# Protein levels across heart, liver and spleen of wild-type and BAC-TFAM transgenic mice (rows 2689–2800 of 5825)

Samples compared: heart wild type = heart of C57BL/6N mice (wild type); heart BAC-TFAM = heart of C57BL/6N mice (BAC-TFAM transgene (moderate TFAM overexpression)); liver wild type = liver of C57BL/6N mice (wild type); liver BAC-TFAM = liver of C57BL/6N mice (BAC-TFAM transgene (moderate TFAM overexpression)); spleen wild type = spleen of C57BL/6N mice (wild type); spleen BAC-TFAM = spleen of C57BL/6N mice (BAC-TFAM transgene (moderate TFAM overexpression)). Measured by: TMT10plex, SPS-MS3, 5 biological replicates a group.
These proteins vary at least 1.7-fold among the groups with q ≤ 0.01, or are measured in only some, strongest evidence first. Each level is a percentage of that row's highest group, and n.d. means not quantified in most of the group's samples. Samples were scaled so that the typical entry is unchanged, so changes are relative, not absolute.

E1A-binding protein p400 (Ep400) [Q8CHI8]: heart wild type = n.d., heart BAC-TFAM = n.d., liver wild type = 15, liver BAC-TFAM = 13, spleen wild type = 100, spleen BAC-TFAM = 99; Tropomodulin-2 (Tmod2) [Q9JKK7]: heart wild type = 100, heart BAC-TFAM = 99, liver wild type = n.d., liver BAC-TFAM = n.d., spleen wild type = 9, spleen BAC-TFAM = 7; LIM domain and actin-binding protein 1 (Lima1) [Q9ERG0]: heart wild type = 22, heart BAC-TFAM = 21, liver wild type = 100, liver BAC-TFAM = 87, spleen wild type = 50, spleen BAC-TFAM = 47; Zinc finger protein 143 (Znf143) [O70230]: heart wild type = n.d., heart BAC-TFAM = n.d., liver wild type = 15, liver BAC-TFAM = 14, spleen wild type = 100, spleen BAC-TFAM = 90; Molybdenum cofactor biosynthesis protein 1 (Mocs1) [Q5RKZ7]: heart wild type = 20, heart BAC-TFAM = 25, liver wild type = 98, liver BAC-TFAM = 100, spleen wild type = 20, spleen BAC-TFAM = 21; Galactokinase (Galk1) [Q9R0N0]: heart wild type = 21, heart BAC-TFAM = 18, liver wild type = 79, liver BAC-TFAM = 100, spleen wild type = 15, spleen BAC-TFAM = 16; PHD finger protein 14 (Phf14) [Q9D4H9]: heart wild type = n.d., heart BAC-TFAM = n.d., liver wild type = 13, liver BAC-TFAM = 16, spleen wild type = 100, spleen BAC-TFAM = 100; Neurofibromin (Nf1) [Q04690]: heart wild type = n.d., heart BAC-TFAM = n.d., liver wild type = 10, liver BAC-TFAM = 14, spleen wild type = 78, spleen BAC-TFAM = 100; Methanethiol oxidase (Selenbp2) [A0A0R4J135]: heart wild type = 36, heart BAC-TFAM = 45, liver wild type = 100, liver BAC-TFAM = 77, spleen wild type = 7, spleen BAC-TFAM = 8; Lumican (Lum) [P51885]: heart wild type = 100, heart BAC-TFAM = 92, liver wild type = 20, liver BAC-TFAM = 20, spleen wild type = 25, spleen BAC-TFAM = 21; E3 ubiquitin-protein ligase AMFR (Amfr) [Q9R049]: heart wild type = n.d., heart BAC-TFAM = n.d., liver wild type = 100, liver BAC-TFAM = 90, spleen wild type = 17, spleen BAC-TFAM = 14; Eukaryotic elongation factor 2 kinase (Eef2k) [O08796]: heart wild type = 23, heart BAC-TFAM = 26, liver wild type = 23, liver BAC-TFAM = 25, spleen wild type = 96, spleen BAC-TFAM = 100; REST corepressor 1 (Rcor1) [Q8CFE3]: heart wild type = 18, heart BAC-TFAM = 18, liver wild type = 42, liver BAC-TFAM = 40, spleen wild type = 100, spleen BAC-TFAM = 94; Pogo transposable element with ZNF domain (Pogz) [Q8BZH4]: heart wild type = 27, heart BAC-TFAM = 27, liver wild type = 18, liver BAC-TFAM = 18, spleen wild type = 90, spleen BAC-TFAM = 100; Elongator complex protein 1 (Elp1) [Q7TT37]: heart wild type = 18, heart BAC-TFAM = 18, liver wild type = 45, liver BAC-TFAM = 42, spleen wild type = 95, spleen BAC-TFAM = 100; Adhesion G protein-coupled receptor L2 (Adgrl2) [Q8JZZ7]: heart wild type = n.d., heart BAC-TFAM = n.d., liver wild type = 100, liver BAC-TFAM = 93, spleen wild type = 15, spleen BAC-TFAM = 14; Transport and Golgi organization protein 1 homolog (Mia3) [Q8BI84]: heart wild type = 25, heart BAC-TFAM = 27, liver wild type = 100, liver BAC-TFAM = 99, spleen wild type = 27, spleen BAC-TFAM = 29; Isoaspartyl peptidase/L-asparaginase (Asrgl1) [Q8C0M9]: heart wild type = 100, heart BAC-TFAM = 99, liver wild type = 27, liver BAC-TFAM = 26, spleen wild type = 23, spleen BAC-TFAM = 22; Large ribosomal subunit protein uL15m (Mrpl15) [Q9CPR5]: heart wild type = 96, heart BAC-TFAM = 100, liver wild type = 48, liver BAC-TFAM = 45, spleen wild type = 20, spleen BAC-TFAM = 23; Serine/threonine-protein phosphatase 2A 56 kDa regulatory subunit epsilon isoform (Ppp2r5e) [Q61151]: heart wild type = 69, heart BAC-TFAM = 100, liver wild type = 25, liver BAC-TFAM = 21, spleen wild type = 7, spleen BAC-TFAM = 8; Pre-mRNA-splicing factor 38B (Prpf38b) [Q80SY5]: heart wild type = 27, heart BAC-TFAM = 24, liver wild type = 19, liver BAC-TFAM = 21, spleen wild type = 100, spleen BAC-TFAM = 97.
Histone H1.2 (H1-2) [P15864]: heart wild type = 71, heart BAC-TFAM = 65, liver wild type = 11, liver BAC-TFAM = 13, spleen wild type = 100, spleen BAC-TFAM = 71; Fermitin family homolog 2 (Fermt2) [Q8CIB5]: heart wild type = 100, heart BAC-TFAM = 89, liver wild type = 31, liver BAC-TFAM = 35, spleen wild type = 16, spleen BAC-TFAM = 16; Cytochrome c oxidase copper chaperone (Cox17) [P56394]: heart wild type = 100, heart BAC-TFAM = 88, liver wild type = 10, liver BAC-TFAM = 10, spleen wild type = 18, spleen BAC-TFAM = 17; Aldehyde dehydrogenase, mitochondrial (Aldh2) [P47738]: heart wild type = 91, heart BAC-TFAM = 100, liver wild type = 78, liver BAC-TFAM = 85, spleen wild type = 17, spleen BAC-TFAM = 17; CTP synthase 1 (Ctps1) [P70698]: heart wild type = 85, heart BAC-TFAM = 75, liver wild type = 22, liver BAC-TFAM = 21, spleen wild type = 97, spleen BAC-TFAM = 100; Albumin (Alb) [P07724]: heart wild type = 100, heart BAC-TFAM = 69, liver wild type = 26, liver BAC-TFAM = 28, spleen wild type = 16, spleen BAC-TFAM = 17; Heat shock-related 70 kDa protein 2 (Hspa2) [P17156]: heart wild type = 100, heart BAC-TFAM = 95, liver wild type = 24, liver BAC-TFAM = 23, spleen wild type = 40, spleen BAC-TFAM = 43; Surfeit locus protein 1 (Surf1) [P09925]: heart wild type = 85, heart BAC-TFAM = 100, liver wild type = 98, liver BAC-TFAM = 97, spleen wild type = 24, spleen BAC-TFAM = 23; Cleavage stimulation factor subunit 1 (Cstf1) [Q99LC2]: heart wild type = n.d., heart BAC-TFAM = n.d., liver wild type = 17, liver BAC-TFAM = 16, spleen wild type = 87, spleen BAC-TFAM = 100; Protein FAM98A (Fam98a) [Q3TJZ6]: heart wild type = 98, heart BAC-TFAM = 100, liver wild type = 19, liver BAC-TFAM = 20, spleen wild type = 17, spleen BAC-TFAM = 19; Cytokine receptor-like factor 2 (Crlf2) [Q8CII9]: heart wild type = n.d., heart BAC-TFAM = n.d., liver wild type = 14, liver BAC-TFAM = 15, spleen wild type = 96, spleen BAC-TFAM = 100; Melanoma inhibitory activity protein 2 (Mia2) [Q91ZV0]: heart wild type = 24, heart BAC-TFAM = 24, liver wild type = 100, liver BAC-TFAM = 98, spleen wild type = 27, spleen BAC-TFAM = 29; mRNA-decapping enzyme 1A (Dcp1a) [Q91YD3]: heart wild type = 23, heart BAC-TFAM = 24, liver wild type = 44, liver BAC-TFAM = 45, spleen wild type = 97, spleen BAC-TFAM = 100; Long-chain-fatty-acid--CoA ligase 4 (Acsl4) [Q9QUJ7]: heart wild type = 20, heart BAC-TFAM = 17, liver wild type = 100, liver BAC-TFAM = 90, spleen wild type = 48, spleen BAC-TFAM = 46; Lysine-specific demethylase 2A (Kdm2a) [P59997]: heart wild type = n.d., heart BAC-TFAM = n.d., liver wild type = 19, liver BAC-TFAM = 17, spleen wild type = 97, spleen BAC-TFAM = 100; KIF-binding protein (Kifbp) [Q6ZPU9]: heart wild type = 96, heart BAC-TFAM = 100, liver wild type = 20, liver BAC-TFAM = 30, spleen wild type = 49, spleen BAC-TFAM = 48; Phosphatidylinositol 5-phosphate 4-kinase type-2 beta (Pip4k2b) [Q80XI4]: heart wild type = 76, heart BAC-TFAM = 81, liver wild type = 20, liver BAC-TFAM = 21, spleen wild type = 100, spleen BAC-TFAM = 95; Eukaryotic translation initiation factor 4E-binding protein 1 (Eif4ebp1) [Q60876]: heart wild type = 85, heart BAC-TFAM = 100, liver wild type = 23, liver BAC-TFAM = 20, spleen wild type = 18, spleen BAC-TFAM = 19; Histone H1.3 (H1-3) [P43277]: heart wild type = 13, heart BAC-TFAM = 15, liver wild type = 53, liver BAC-TFAM = 58, spleen wild type = 100, spleen BAC-TFAM = 78; Ubiquitin-protein ligase E3C (Ube3c) [Q80U95]: heart wild type = n.d., heart BAC-TFAM = n.d., liver wild type = 100, liver BAC-TFAM = 98, spleen wild type = 16, spleen BAC-TFAM = 14; Arginine/serine-rich protein PNISR (Pnisr) [A2AJT4]: heart wild type = 18, heart BAC-TFAM = 21, liver wild type = 16, liver BAC-TFAM = 16, spleen wild type = 97, spleen BAC-TFAM = 100.
E3 ubiquitin-protein ligase RNF14 (Rnf14) [Q9JI90]: heart wild type = 50, heart BAC-TFAM = 54, liver wild type = 75, liver BAC-TFAM = 100, spleen wild type = 10, spleen BAC-TFAM = 10; Kynureninase (Kynu) [Q9CXF0]: heart wild type = n.d., heart BAC-TFAM = n.d., liver wild type = 100, liver BAC-TFAM = 100, spleen wild type = 11, spleen BAC-TFAM = 12; Proteasome assembly chaperone 2 (Psmg2) [Q9EST4]: heart wild type = 78, heart BAC-TFAM = 100, liver wild type = 15, liver BAC-TFAM = 15, spleen wild type = 53, spleen BAC-TFAM = 61; Cell cycle and apoptosis regulator protein 2 (Ccar2) [Q8VDP4]: heart wild type = 37, heart BAC-TFAM = 36, liver wild type = 25, liver BAC-TFAM = 27, spleen wild type = 94, spleen BAC-TFAM = 100; Methionine--tRNA ligase, cytoplasmic (Mars1) [Q68FL6]: heart wild type = 30, heart BAC-TFAM = 34, liver wild type = 100, liver BAC-TFAM = 92, spleen wild type = 17, spleen BAC-TFAM = 18; Metastasis-associated protein MTA2 (Mta2) [Q9R190]: heart wild type = 25, heart BAC-TFAM = 26, liver wild type = 54, liver BAC-TFAM = 52, spleen wild type = 96, spleen BAC-TFAM = 100; Core histone macro-H2A.2 (Macroh2a2) [Q8CCK0]: heart wild type = 100, heart BAC-TFAM = 95, liver wild type = 13, liver BAC-TFAM = 15, spleen wild type = 16, spleen BAC-TFAM = 17; Nicotinamide phosphoribosyltransferase (Nampt) [Q99KQ4]: heart wild type = 85, heart BAC-TFAM = 100, liver wild type = 27, liver BAC-TFAM = 42, spleen wild type = 18, spleen BAC-TFAM = 16; RING finger and CHY zinc finger domain-containing protein 1 (Rchy1) [Q9CR50]: heart wild type = 15, heart BAC-TFAM = 11, liver wild type = 12, liver BAC-TFAM = 6, spleen wild type = 94, spleen BAC-TFAM = 100; E3 ubiquitin-protein ligase TRIP12 (Trip12) [G5E870]: heart wild type = 26, heart BAC-TFAM = 25, liver wild type = 47, liver BAC-TFAM = 47, spleen wild type = 100, spleen BAC-TFAM = 99; Ankyrin repeat and SAM domain-containing protein 1A (Anks1a) [P59672]: heart wild type = 87, heart BAC-TFAM = 88, liver wild type = 25, liver BAC-TFAM = 25, spleen wild type = 95, spleen BAC-TFAM = 100; Treacle protein (Tcof1) [O08784]: heart wild type = 31, heart BAC-TFAM = 30, liver wild type = 25, liver BAC-TFAM = 26, spleen wild type = 100, spleen BAC-TFAM = 92; Echinoderm microtubule-associated protein-like 2 (Eml2) [Q7TNG5]: heart wild type = 100, heart BAC-TFAM = 98, liver wild type = 15, liver BAC-TFAM = 22, spleen wild type = 78, spleen BAC-TFAM = 77; Protein kinase C and casein kinase substrate in neurons protein 2 (Pacsin2) [Q9WVE8]: heart wild type = 100, heart BAC-TFAM = 100, liver wild type = 35, liver BAC-TFAM = 34, spleen wild type = 28, spleen BAC-TFAM = 27; Peptidyl-prolyl cis-trans isomerase F, mitochondrial (Ppif) [Q99KR7]: heart wild type = 100, heart BAC-TFAM = 85, liver wild type = 26, liver BAC-TFAM = 28, spleen wild type = 11, spleen BAC-TFAM = 12; Thimet oligopeptidase (Thop1) [Q8C1A5]: heart wild type = 70, heart BAC-TFAM = 68, liver wild type = 22, liver BAC-TFAM = 22, spleen wild type = 100, spleen BAC-TFAM = 90; General transcription factor IIH subunit 1 (Gtf2h1) [Q9DBA9]: heart wild type = 16, heart BAC-TFAM = 18, liver wild type = 100, liver BAC-TFAM = 95, spleen wild type = 83, spleen BAC-TFAM = 87; Putative glutathione-specific gamma-glutamylcyclotransferase 2 (Chac2) [Q9CQG1]: heart wild type = 100, heart BAC-TFAM = 99, liver wild type = 81, liver BAC-TFAM = 84, spleen wild type = 23, spleen BAC-TFAM = 19; U8 snoRNA-decapping enzyme (Nudt16) [Q6P3D0]: heart wild type = 80, heart BAC-TFAM = 100, liver wild type = 27, liver BAC-TFAM = 30, spleen wild type = 14, spleen BAC-TFAM = 14; Serine/threonine-protein kinase D3 (Prkd3) [Q8K1Y2]: heart wild type = 76, heart BAC-TFAM = 91, liver wild type = 99, liver BAC-TFAM = 100, spleen wild type = 16, spleen BAC-TFAM = 20; E3 ubiquitin-protein ligase makorin-2 (Mkrn2) [Q9ERV1]: heart wild type = 100, heart BAC-TFAM = 92, liver wild type = 66, liver BAC-TFAM = 67, spleen wild type = 21, spleen BAC-TFAM = 22.
Stonin-1 (Ston1) [Q8CDJ8]: heart wild type = 66, heart BAC-TFAM = 58, liver wild type = 21, liver BAC-TFAM = 22, spleen wild type = 100, spleen BAC-TFAM = 97; EEF1A lysine methyltransferase 2 (Eef1akmt2) [Q9D853]: heart wild type = 8, heart BAC-TFAM = 9, liver wild type = 100, liver BAC-TFAM = 89, spleen wild type = 65, spleen BAC-TFAM = 66; Acidic leucine-rich nuclear phosphoprotein 32 family member B (Anp32b) [Q9EST5]: heart wild type = 19, heart BAC-TFAM = 19, liver wild type = 24, liver BAC-TFAM = 21, spleen wild type = 97, spleen BAC-TFAM = 100; Vitamin D-binding protein (Gc) [P21614]: heart wild type = 100, heart BAC-TFAM = 92, liver wild type = 76, liver BAC-TFAM = 79, spleen wild type = 21, spleen BAC-TFAM = 23; NudC domain-containing protein 3 (Nudcd3) [Q8R1N4]: heart wild type = 100, heart BAC-TFAM = 97, liver wild type = 22, liver BAC-TFAM = 24, spleen wild type = 22, spleen BAC-TFAM = 20; Putative adenosylhomocysteinase 3 (Ahcyl2) [Q68FL4]: heart wild type = n.d., heart BAC-TFAM = n.d., liver wild type = 12, liver BAC-TFAM = 10, spleen wild type = 93, spleen BAC-TFAM = 100; Protein transport protein Sec31A (Sec31a) [Q3UPL0]: heart wild type = 27, heart BAC-TFAM = 27, liver wild type = 100, liver BAC-TFAM = 95, spleen wild type = 16, spleen BAC-TFAM = 16; Histone H2A type 2-C (H2ac20/Hist2h2aa1) [Q64523]: heart wild type = 100, heart BAC-TFAM = 100, liver wild type = 21, liver BAC-TFAM = 21, spleen wild type = 10, spleen BAC-TFAM = 9; 5-formyltetrahydrofolate cyclo-ligase (Mthfsl) [L7N466]: heart wild type = 21, heart BAC-TFAM = 21, liver wild type = 71, liver BAC-TFAM = 100, spleen wild type = 31, spleen BAC-TFAM = 35; General transcription factor IIE subunit 1 (Gtf2e1) [Q9D0D5]: heart wild type = n.d., heart BAC-TFAM = n.d., liver wild type = 14, liver BAC-TFAM = 13, spleen wild type = 100, spleen BAC-TFAM = 89; Glutamate dehydrogenase 1, mitochondrial (Glud1) [P26443]: heart wild type = 49, heart BAC-TFAM = 52, liver wild type = 100, liver BAC-TFAM = 94, spleen wild type = 20, spleen BAC-TFAM = 24; 5'-deoxynucleotidase HDDC2 (Hddc2) [Q3SXD3]: heart wild type = n.d., heart BAC-TFAM = n.d., liver wild type = 18, liver BAC-TFAM = 21, spleen wild type = 92, spleen BAC-TFAM = 100; Catalase (Cat) [P24270]: heart wild type = 35, heart BAC-TFAM = 32, liver wild type = 100, liver BAC-TFAM = 93, spleen wild type = 18, spleen BAC-TFAM = 16; Sortilin (Sort1) [Q6PHU5]: heart wild type = 12, heart BAC-TFAM = 15, liver wild type = n.d., liver BAC-TFAM = n.d., spleen wild type = 100, spleen BAC-TFAM = 97; Disabled homolog 2 (Dab2) [P98078]: heart wild type = 47, heart BAC-TFAM = 51, liver wild type = 98, liver BAC-TFAM = 100, spleen wild type = 17, spleen BAC-TFAM = 20; Cyclin-dependent kinase 5 (Cdk5) [P49615]: heart wild type = 86, heart BAC-TFAM = 100, liver wild type = 32, liver BAC-TFAM = 33, spleen wild type = 19, spleen BAC-TFAM = 21; Ribonuclease P protein subunit p25-like protein (Rpp25l) [Q99JH1]: heart wild type = 13, heart BAC-TFAM = 13, liver wild type = 71, liver BAC-TFAM = 57, spleen wild type = 100, spleen BAC-TFAM = 91; Protein farnesyltransferase/geranylgeranyltransferase type-1 subunit alpha (Fnta) [Q61239]: heart wild type = 85, heart BAC-TFAM = 100, liver wild type = 60, liver BAC-TFAM = 66, spleen wild type = 12, spleen BAC-TFAM = 10; Tight junction protein 2 (Tjp2) [Q9Z0U1]: heart wild type = 53, heart BAC-TFAM = 57, liver wild type = 100, liver BAC-TFAM = 96, spleen wild type = 26, spleen BAC-TFAM = 26; Transcription factor SOX-17 (Sox17) [Q61473]: heart wild type = 100, heart BAC-TFAM = 75, liver wild type = n.d., liver BAC-TFAM = n.d., spleen wild type = 11, spleen BAC-TFAM = 15; Zinc finger protein 825 (Zfp825) [K7N5X2]: heart wild type = n.d., heart BAC-TFAM = n.d., liver wild type = 16, liver BAC-TFAM = 16, spleen wild type = 100, spleen BAC-TFAM = 93.
Complement component C1q receptor (Cd93) [O89103]: heart wild type = 100, heart BAC-TFAM = 84, liver wild type = n.d., liver BAC-TFAM = n.d., spleen wild type = 11, spleen BAC-TFAM = 11; Zinc finger CCCH domain-containing protein 4 (Zc3h4) [Q6ZPZ3]: heart wild type = 22, heart BAC-TFAM = 22, liver wild type = 44, liver BAC-TFAM = 38, spleen wild type = 100, spleen BAC-TFAM = 100; Telomerase RNA component interacting RNase (Trir) [Q9D735]: heart wild type = 18, heart BAC-TFAM = 20, liver wild type = 26, liver BAC-TFAM = 26, spleen wild type = 100, spleen BAC-TFAM = 90; Dolichyl-phosphate beta-glucosyltransferase (Alg5) [Q9DB25]: heart wild type = 20, heart BAC-TFAM = 18, liver wild type = 98, liver BAC-TFAM = 100, spleen wild type = 78, spleen BAC-TFAM = 82; Carboxypeptidase M (Cpm) [Q80V42]: heart wild type = 10, heart BAC-TFAM = 11, liver wild type = n.d., liver BAC-TFAM = n.d., spleen wild type = 83, spleen BAC-TFAM = 100; ATP-dependent RNA helicase DHX15 (Dhx15) [O35286]: heart wild type = 23, heart BAC-TFAM = 24, liver wild type = 26, liver BAC-TFAM = 27, spleen wild type = 96, spleen BAC-TFAM = 100; Sialidase-1 (Neu1) [O35657]: heart wild type = 17, heart BAC-TFAM = 18, liver wild type = 95, liver BAC-TFAM = 100, spleen wild type = 73, spleen BAC-TFAM = 61; Exosome complex exonuclease RRP42 (Exosc7) [Q9D0M0]: heart wild type = 18, heart BAC-TFAM = 20, liver wild type = 22, liver BAC-TFAM = 26, spleen wild type = 96, spleen BAC-TFAM = 100; ATPase family AAA domain-containing protein 3A (Atad3a) [Q925I1]: heart wild type = 83, heart BAC-TFAM = 100, liver wild type = 58, liver BAC-TFAM = 48, spleen wild type = 19, spleen BAC-TFAM = 20; General transcription factor 3C polypeptide 1 (Gtf3c1) [Q8K284]: heart wild type = 25, heart BAC-TFAM = 24, liver wild type = 22, liver BAC-TFAM = 23, spleen wild type = 88, spleen BAC-TFAM = 100; Arf-GAP with GTPase, ANK repeat and PH domain-containing protein 3 (Agap3) [Q8VHH5]: heart wild type = 24, heart BAC-TFAM = 24, liver wild type = 18, liver BAC-TFAM = 19, spleen wild type = 100, spleen BAC-TFAM = 79; E3 ubiquitin-protein ligase BRE1B (Rnf40) [Q3U319]: heart wild type = 22, heart BAC-TFAM = 20, liver wild type = 39, liver BAC-TFAM = 40, spleen wild type = 100, spleen BAC-TFAM = 98; RNA exonuclease 1 homolog (Rexo1) [Q7TT28]: heart wild type = n.d., heart BAC-TFAM = n.d., liver wild type = 16, liver BAC-TFAM = 18, spleen wild type = 99, spleen BAC-TFAM = 100; H-2 class I histocompatibility antigen, D-B alpha chain (H2-D1) [P01899]: heart wild type = 19, heart BAC-TFAM = 18, liver wild type = 65, liver BAC-TFAM = 72, spleen wild type = 100, spleen BAC-TFAM = 96; LIM and senescent cell antigen-like-containing domain protein 2 (Lims2) [Q91XD2]: heart wild type = 69, heart BAC-TFAM = 57, liver wild type = 19, liver BAC-TFAM = 13, spleen wild type = 100, spleen BAC-TFAM = 95; F-box only protein 30 (Fbxo30) [Q8BJL1]: heart wild type = 19, heart BAC-TFAM = 16, liver wild type = 100, liver BAC-TFAM = 89, spleen wild type = 35, spleen BAC-TFAM = 29; T-cell immunomodulatory protein (Itfg1) [Q99KW9]: heart wild type = 90, heart BAC-TFAM = 100, liver wild type = 46, liver BAC-TFAM = 41, spleen wild type = 16, spleen BAC-TFAM = 17; GATOR2 complex protein MIOS (Mios) [Q8VE19]: heart wild type = 97, heart BAC-TFAM = 100, liver wild type = 20, liver BAC-TFAM = 23, spleen wild type = 66, spleen BAC-TFAM = 64; ATP-dependent Clp protease proteolytic subunit, mitochondrial (Clpp) [O88696]: heart wild type = 89, heart BAC-TFAM = 100, liver wild type = 68, liver BAC-TFAM = 64, spleen wild type = 24, spleen BAC-TFAM = 25; Serum response factor-binding protein 1 (Srfbp1) [Q9CZ91]: heart wild type = 25, heart BAC-TFAM = 23, liver wild type = 100, liver BAC-TFAM = 97, spleen wild type = 69, spleen BAC-TFAM = 74; Ras association domain-containing protein 8 (Rassf8) [Q8CJ96]: heart wild type = 12, heart BAC-TFAM = 13, liver wild type = 100, liver BAC-TFAM = 88, spleen wild type = 62, spleen BAC-TFAM = 75.
Gelsolin (Gsn) [P13020]: heart wild type = 100, heart BAC-TFAM = 98, liver wild type = 23, liver BAC-TFAM = 24, spleen wild type = 46, spleen BAC-TFAM = 47; 5-cytosine rRNA methyltransferase NSUN4 (Nsun4) [Q9CZ57]: heart wild type = 85, heart BAC-TFAM = 100, liver wild type = n.d., liver BAC-TFAM = n.d., spleen wild type = 13, spleen BAC-TFAM = 18; Mothers against decapentaplegic homolog 5 (Smad5) [P97454]: heart wild type = 97, heart BAC-TFAM = 100, liver wild type = 20, liver BAC-TFAM = 22, spleen wild type = 93, spleen BAC-TFAM = 98; Talin-2 (Tln2) [Q71LX4]: heart wild type = 96, heart BAC-TFAM = 100, liver wild type = 16, liver BAC-TFAM = 15, spleen wild type = 12, spleen BAC-TFAM = 10; LIM and calponin homology domains-containing protein 1 (Limch1) [Q3UH68]: heart wild type = 94, heart BAC-TFAM = 100, liver wild type = n.d., liver BAC-TFAM = n.d., spleen wild type = 17, spleen BAC-TFAM = 18; Vacuolar protein sorting-associated protein 16 homolog (Vps16) [Q920Q4]: heart wild type = 22, heart BAC-TFAM = 23, liver wild type = 73, liver BAC-TFAM = 71, spleen wild type = 86, spleen BAC-TFAM = 100; Gem-associated protein 5 (Gemin5) [Q8BX17]: heart wild type = 7, heart BAC-TFAM = 13, liver wild type = 63, liver BAC-TFAM = 61, spleen wild type = 97, spleen BAC-TFAM = 100.